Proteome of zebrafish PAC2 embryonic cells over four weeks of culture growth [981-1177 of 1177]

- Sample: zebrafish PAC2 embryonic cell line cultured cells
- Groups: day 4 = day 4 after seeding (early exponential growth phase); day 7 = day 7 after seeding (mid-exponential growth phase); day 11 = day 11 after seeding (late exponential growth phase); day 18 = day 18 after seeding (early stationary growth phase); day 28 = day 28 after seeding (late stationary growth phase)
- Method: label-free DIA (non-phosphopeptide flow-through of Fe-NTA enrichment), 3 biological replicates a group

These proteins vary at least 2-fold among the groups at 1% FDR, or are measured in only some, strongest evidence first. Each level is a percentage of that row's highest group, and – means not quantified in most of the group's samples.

gene	accession	description	day 4	day 7	day 11	day 18	day 28
mkln1	Q8AYJ5	Mkln1 protein	100	76	63	48	47
dpy19l1l	Q6DRN1	Dpy-19-like 1, like	40	38	40	79	100
notch3	Q800E4	Neurogenic locus notch homolog protein 3 precursor	59	71	41	95	100
dhrs11b.1	F1R5X7	Dehydrogenase/reductase SDR family member 11	42	45	74	100	99
fgfrl1b	Q5K373	Fibroblast growth factor receptor-like 1	100	93	37	50	69
itpkcb	A0A8M1P1A2	Kinase	52	49	60	100	83
dusp12	F1QYI8	Dual specificity protein phosphatase 12	79	100	56	39	32
timm17a	Q6NZZ0	Mitochondrial import inner membrane translocase subunit TIM17	100	97	47	48	56
anxa11b	Q804G3	Annexin	48	50	77	78	100
si:ch211-210c8.6	A0A8M9PFL7	Uncharacterized protein si:ch211-210c8.6	50	46	69	86	100
jpt1b	A0A8M2BAY7	Jupiter microtubule associated homolog 1b isoform X1	34	91	100	96	83
ralab	Q5U3A3	small monomeric GTPase	97	86	100	40	41
npl	Q6NYR8	N-acetylneuraminate lyase	44	48	62	100	92
srsf1b	Q6NYA0	Serine/arginine-rich splicing factor 1B	61	48	39	86	100
eef1akmt2	Q5D013	EEF1A lysine methyltransferase 2	99	100	57	50	46
ppm1e	Q53VM5	Protein phosphatase 1E	51	45	48	97	100
histh1l1	Q568D0	Histone H1	48	66	81	100	77
oxr1a	A0A8M9NZC8	Oxidation resistance protein 1	51	40	68	90	100
mapre2	A0A8M2BA49	Microtubule-associated protein RP/EB family member 2	45	59	100	95	90
cdt1	A0A8M6YZJ1	DNA replication factor Cdt1 isoform X2	100	98	71	47	38
rab18a	Q6P129	small monomeric GTPase	100	72	75	38	44
slc25a17l	E7FBD9	Peroxisomal membrane protein PMP34	100	79	81	44	42
bcl2l13	Q1LX53	BCL2-like 13	100	92	65	45	53
wu:fi12h07	F1R9W6	Uncharacterized protein LOC550326 precursor	52	48	54	65	100
hccsb	Q803H2	Holocytochrome c-type synthase	84	100	–	–	38
tcirg1b	Q7ZVM7	V-type proton ATPase subunit a	62	45	62	82	100
aldoaa	Q803Q7	Fructose-bisphosphate aldolase	100	83	71	57	49
eef1akmt1	Q6NYP8	EEF1A lysine methyltransferase 1	96	100	50	33	42
sestd1	Q7SX85	SEC14 domain and spectrin repeat-containing protein 1	41	62	88	100	98
tnfaip6	B0UY56	Tumor necrosis factor-inducible gene 6 protein	100	84	40	34	48
atg9a	A2RV24	Autophagy-related protein 9	44	49	84	100	83
nmnat3	B0V3M5	Nicotinamide-nucleotide adenylyltransferase	52	42	67	86	100
polr1a	A0A0R4I9V4	DNA-directed RNA polymerase subunit	100	87	50	53	51
A0A8M9PGZ4	A0A8M9PGZ4		45	53	59	95	100
fkbpl	A0A8M1QKZ2	FK506-binding protein-like	100	81	73	57	49
A0A8M1RR41	A0A8M1RR41		100	96	68	46	50
slc35d1a	Q6DRD7	UDP-glucuronic acid/UDP-N-acetylgalactosamine dual transporter	59	47	67	90	100
slc25a32b	Q5CZP1	Solute carrier family 25 member 32	100	81	69	45	46
A0A8M9PQG3	A0A8M9PQG3		50	53	48	87	100
wu:fj29h11	A0A0R4IS14	Wu:fj29h11	68	47	62	82	100
A0A8M9PEF7	A0A8M9PEF7		98	100	74	55	46
dnmt3ba	A0A2R9YJL5	DNA (cytosine-5-)-methyltransferase	98	100	68	50	42
xpr1a	Q1LYM7	Si:dkey-6n6.7 protein	–	43	72	86	100
cox6a1	Q642I9	Cytochrome c oxidase subunit	38	72	100	67	46
mrps7	Q498Z6	Small ribosomal subunit protein uS7m	72	100	51	37	52
dse	Q5RGL8	Dermatan sulfate epimerase	36	58	81	100	95
coq6	F1RAX8	Ubiquinone biosynthesis monooxygenase COQ6, mitochondrial	48	50	64	95	100
acsl3a	Q1LVA8	long-chain-fatty-acid--CoA ligase	79	100	97	72	50
adpgk2	E7F6M4	ADP-dependent glucokinase	48	48	51	93	100
lpar5b	B3DHI5	Lysophosphatidic acid receptor 5b	44	61	57	92	100
lpar1	Q6DHQ8	Lysophosphatidic acid receptor 1	44	50	56	71	100
vps18	P59015	Vacuolar protein sorting-associated protein 18 homolog	49	59	60	99	100
rbfox1	Q642J5	RNA binding protein fox-1 homolog 1	45	58	82	100	79
dclk2a	A2A121	Serine/threonine-protein kinase DCLK2	100	94	67	58	49
uri1	Q4V9N5	Protein phosphatase 1 regulatory subunit 19	100	77	71	40	–
nampt2	F1RDZ8	Nicotinamide phosphoribosyltransferase	100	87	60	50	61
msmo1	Q7ZW77	Methylsterol monooxygenase 1	74	100	59	45	38
efemp2a	Q5PR37	EGF-containing fibulin-like extracellular matrix protein 2	97	100	67	46	58
gig2e	A0A2R9YJN9	Gig2-like protein DreE	63	41	42	62	100
clns1a	Q7ZTV8	Methylosome subunit pICln	83	100	69	58	49
fbp1b	Q7T337	Fructose-1,6-bisphosphatase 1	–	–	–	35	100
mfn2	A0A8M2BJP0	Mitofusin-2	100	94	63	45	58
ncdn	A0A0R4ILN3	Neurochondrin	100	99	42	38	40
ifi44f3	A0A8M1RFT6	Interferon-induced protein 44-like isoform X1	56	41	42	72	100
pid1	Q5BJ04	PTB-containing, cubilin and LRP1-interacting protein	44	38	58	100	89
mrpl28	Q503Y2	Large ribosomal subunit protein bL28m	100	97	96	42	37
nudcd2	Q6DC89	NudC domain-containing 2	100	92	60	53	41
si:dkey-119m7.4	Q5SNS7	Si:dkey-119m7.4	52	45	74	100	76
rab27a	Q4V8U8	small monomeric GTPase	100	92	66	50	53
zbed4	Q5RFV1	Zinc finger BED domain-containing protein 4	70	100	60	35	44
uba7	E7EYF3	E1 ubiquitin-activating enzyme	67	49	69	90	100
hmox2b	E7F079	heme oxygenase (biliverdin-producing)	46	50	67	96	100
copz2	A0A8M3B882	Coatomer subunit zeta	54	46	92	100	95
dnaaf10	Q561Y0	Dynein axonemal assembly factor 10	100	84	69	47	50
nid1a	F1RAG3	Nidogen 1a	50	60	77	91	100
parp12a	Q1LUY0	Poly (ADP-ribose) polymerase family, member 12a	46	39	54	87	100
aspg	A0A0R4IU93	asparaginase	95	100	99	59	50
si:dkey-33c12.4	B8A599	Si:dkey-33c12.4	100	86	68	52	48
tlcd3a	A0A0G2KHZ9	Ceramide synthase	41	60	75	99	100
scrn3	Q803W1	Secernin-3	63	42	50	66	100
hint1	Q642J0	Histidine triad nucleotide-binding protein 1	48	60	81	86	100
cmss1	Q5XJK9	Protein CMSS1	96	100	87	59	50
asph	A0A8M2BAF1	Aspartyl/asparaginyl beta-hydroxylase isoform X4	38	60	62	88	100
pkdc	A0A0R4IMI8	Protein kinase-like domain-containing	90	100	76	45	36
camsap1b	A5WUN7	Calmodulin-regulated spectrin-associated protein 1-B	99	91	100	64	47
hint2	A3KP93	Hint2 protein	46	59	81	85	100
ddx55	Q8JHJ2	ATP-dependent RNA helicase DDX55	100	91	59	46	49
polr2i	Q1LVK2	DNA-directed RNA polymerase subunit	100	81	98	45	44
plxnb1a	A0A8M1QKJ0	Plexin-B1	47	47	57	79	100
wdr62	A0A286YBK5	WD repeat domain 62	47	54	64	100	96
rfx2	A0A8M2BEC2	DNA-binding protein RFX2	44	42	81	100	73
fuom	Q7ZZ03	Fucose mutarotase	40	63	97	100	95
psmb9a	Q9PUS3	Proteasome subunit beta	74	48	63	100	100
pdcl3	Q6P268	Phosducin-like protein 3	83	100	73	44	39
si:dkey-51e6.1	A4FUK2	14 kDa phosphohistidine phosphatase	53	47	62	75	100
opcml	A0A8M3B6A2	Opioid-binding protein/cell adhesion molecule isoform X1	57	61	48	62	100
atf7b	B3DIW4	Cyclic AMP-dependent transcription factor ATF-7	41	48	80	99	100
fahd2a	Q6NWI6	Fumarylacetoacetate hydrolase domain-containing protein 2A	63	49	72	98	100
atxn10	B3DJT3	Ataxin-10	100	81	70	44	44
tlcd2	A8WGS4	TLC domain-containing protein 2	93	100	72	48	42
A0A8M9PXG7	A0A8M9PXG7		53	48	69	100	94
f8	A0A8M3BEX0	Coagulation factor VIII	100	88	48	63	80
fam162a	F1QIC6	Family with sequence similarity 162 member A	79	100	–	–	47
mrps26	Q6DH29	Small ribosomal subunit protein mS26	100	90	79	47	45
rtn4b	Q4G5V0	Reticulon	81	100	76	59	50
mtdha	A0A2R8QJH1	Metadherin a	50	58	84	91	100
nucb2a	Q7ZUY4	Nucleobindin 2a	38	52	72	78	100
znfx1	A0A8M9PND3	NFX1-type zinc finger-containing protein 1	46	41	81	63	100
hephl1a	A0A8M3APH1	ferroxidase	48	72	100	78	88
cpped1	Q5U3W0	Serine/threonine-protein phosphatase CPPED1	62	49	60	90	100
l3hypdh	A0A8M9PML3	trans-L-3-hydroxyproline dehydratase	65	40	71	85	100
A0A8M6YYW5	A0A8M6YYW5		47	54	77	100	98
orc4	F1QRE0	Origin recognition complex subunit 4	100	96	80	54	41
eif3hb	Q5PR67	Eukaryotic translation initiation factor 3 subunit H-B	41	42	51	76	100
trim107	F1R358	E3 ubiquitin-protein ligase TRIM21	58	42	74	69	100
tgfbrap1	A4IG72	Transforming growth factor-beta receptor-associated protein 1 homolog	47	47	65	83	100
armc9	E7F187	LisH domain-containing protein ARMC9	55	39	89	89	100
atg4a	Q4VBK1	Cysteine protease	42	49	70	95	100
ptgfrna	F1QD15	Prostaglandin F2 receptor inhibitor	54	49	67	77	100
ptrh2	F1Q6B2	Peptidyl-tRNA hydrolase 2, mitochondrial	100	81	72	56	49
pdxka	A0A8M9QJU9	Pyridoxal kinase	49	53	63	82	100
hspa13	A4QNX8	Heat shock 70 kDa protein 13	100	74	48	54	56
A0A8M9P4V2	A0A8M9P4V2		–	–	–	46	100
neu1	Q1LWP9	Sialidase-1	51	47	47	67	100
hspb8	Q6PFS1	Heat shock protein beta-8	77	100	71	56	50
tpp1	F8W2M8	Tripeptidyl-peptidase 1	45	50	41	66	100
slc7a1b	A0A8M6Z2B2	High affinity cationic amino acid transporter 1b	99	100	65	45	53
plod2	A4U7F9	procollagen-lysine 5-dioxygenase	51	50	60	81	100
zyx	F1QC03	Zyxin	48	60	80	100	87
prkg1a	A0A8M2B3F1	cGMP-dependent protein kinase	100	86	62	50	50
dab2ipa	A0A8M3AUY3	Disabled homolog 2-interacting protein isoform X2	46	49	58	100	77
ndufs4	Q502E4	NADH dehydrogenase [ubiquinone] iron-sulfur protein 4, mitochondrial	46	63	66	73	100
wipi1	A0A8M2BBH4	WD repeat domain phosphoinositide-interacting protein 1 isoform X1	59	42	79	100	88
epb41l3b	Q6NSM6	Band 4.1-like protein 3b	47	54	65	96	100
anxa2a	Q804G9	Annexin	53	46	56	73	100
fam76b	Q6PBM7	Protein FAM76B	100	94	87	58	41
rdh14b	A0A8M1NAK9	Retinol dehydrogenase 14b	48	51	72	69	100
lpcat1	Q1LWG4	Lysophosphatidylcholine acyltransferase 1	100	81	71	48	56
rab27b	A0A2R8Q259	small monomeric GTPase	54	44	64	100	92
shisa3	F1QXS2	Protein shisa-3 homolog precursor	–	–	41	100	100
timm50	Q6NWD4	Mitochondrial import inner membrane translocase subunit TIM50	100	81	79	47	63
mdh1ab	Q7ZSY2	Malate dehydrogenase	90	100	67	45	44
pcid2	F1QPP5	PCI domain-containing protein 2	100	90	83	49	56
sdhc	B0S5Q2	Succinate dehydrogenase cytochrome b560 subunit, mitochondrial	70	59	45	78	100
klf12a	Q6NYX3	Krueppel-like factor 12a	56	49	78	100	97
A0A8M9Q4D8	A0A8M9Q4D8		94	100	80	61	46
angpt1	Q90Z19	Angiopoietin-1	46	65	94	100	98
mrps6	Q0P459	Small ribosomal subunit protein bS6m	83	100	58	42	53
marchf5	A3KP58	E3 ubiquitin-protein ligase MARCHF5	45	52	52	78	100
crybg1a	F1QAH5	Crystallin beta-gamma domain-containing 1a	100	87	56	53	49
ndc1	Q7SZC5	Nucleoporin NDC1	89	100	60	45	57
hspa14	Q5RGE6	Heat shock 70 kDa protein 14	100	98	62	57	50
anxa5b	Q803A1	Annexin	60	54	50	73	100
p3h3	F1QB32	procollagen-proline 3-dioxygenase	47	60	63	75	100
lamtor1	E7FBZ6	Ragulator complex protein LAMTOR1	48	50	52	81	100
dcaf13	Q803X4	DDB1- and CUL4-associated factor 13	100	98	61	52	50
cyc	Q6IQM2	Cytochrome c	100	82	64	46	49
si:ch211-236p5.2	F1QEN0	NACHT, LRR and PYD domains-containing protein 3	49	48	69	80	100
ppap2d	A0PJR3	Phosphatidic acid phosphatase type 2D	50	49	65	96	100
pir	F1QLW3	Pirin	61	49	73	95	100
msraa	Q5TZ05	Mitochondrial peptide methionine sulfoxide reductase	48	48	57	96	100
kifc1	Q1LUU7	Kinesin-like protein	100	97	45	–	–
sulf1	Q6EFA1	Extracellular sulfatase Sulf-1 isoform X1	100	89	44	53	48
ppifb	Q3B738	Peptidyl-prolyl cis-trans isomerase	100	73	74	55	50
gemin2	Q568J0	Gem-associated protein 2	78	100	89	49	53
chrac1	Q5EAR4	Chromatin accessibility complex protein 1	46	100	73	47	43
atpaf1	Q1L987	ATP synthase mitochondrial F1 complex assembly factor 1	96	100	83	47	56
banf1	Q6P026	Barrier-to-autointegration factor	55	72	100	60	47
abcd3b	B0UY91	ATP-binding cassette sub-family D member 3b	73	100	91	45	53
pptc7	Q5U3N5	Protein phosphatase PTC7 homolog	–	–	46	100	99
rnf170	Q7SZN2	E3 ubiquitin-protein ligase RNF170	49	52	59	79	100
urod	Q9PTS2	Uroporphyrinogen decarboxylase	60	49	67	85	100
tdp1	F8W5U2	Tyrosyl-DNA phosphodiesterase 1	100	92	82	64	50
ro60	Q32PV8	Zgc:123046	58	45	79	85	100
pdk1	E7F3U3	Protein-serine/threonine kinase	49	55	59	78	100
hmgb1a	Q6NX86	High mobility group box 1a	49	59	72	91	100
chm	Q6RFG0	Rab proteins geranylgeranyltransferase component A	86	81	100	65	46
map4k3a	A0A8M3B465	Mitogen-activated protein kinase kinase kinase kinase	48	61	57	87	100
hgh1	Q6DGR4	Protein HGH1 homolog	100	88	79	50	52
upp1	A0A8M2B4A4	Uridine phosphorylase	100	82	74	63	49
chek1	A0A8M9PQA7	Serine/threonine-protein kinase CHK1	100	70	48	–	–
si:dkey-24l11.2	A0A2R8Q6F6	Nucleoporin NUP42	49	62	88	100	89
tor4a	Q568B8	Torsin-4A	58	50	63	80	100
ube2d2	Q7ZUK1	E2 ubiquitin-conjugating enzyme	100	84	84	50	47
pptc7b	F1QMD5	Protein phosphatase	100	84	50	47	46
sypl2b	A0A8M6Z851	Synaptophysin-like protein 2b isoform X1	47	53	66	82	100
junbb	Q7T3E3	Transcription factor JunB	83	100	65	47	47
bcar1	A0A2R8Q9D0	Breast cancer anti-estrogen resistance protein 1	100	90	58	55	50
lrrc57	Q6DHL5	Leucine-rich repeat-containing protein 57	55	49	83	94	100
amdhd2	Q6P0U0	N-acetylglucosamine-6-phosphate deacetylase	74	48	67	80	100
paxx	B3DFL2	PAXX non-homologous end joining factor	83	100	95	58	50
cercam	E7F0F2	Cerebral endothelial cell adhesion molecule	49	59	70	100	98
irf2bp2b	Q7T2G1	Interferon regulatory factor 2-binding protein 2-B	90	96	100	57	48
sec61al2	Q90YL4	Protein transport protein Sec61 subunit alpha-like 2	49	96	82	91	100
fam136a	Q6PBU0	Protein FAM136A	100	72	86	48	48
zbtb8os	Q566V0	Protein archease	49	67	56	70	100
sez6l	A0A2R8Q401	Seizure-related 6 homolog (mouse)-like	–	–	65	100	93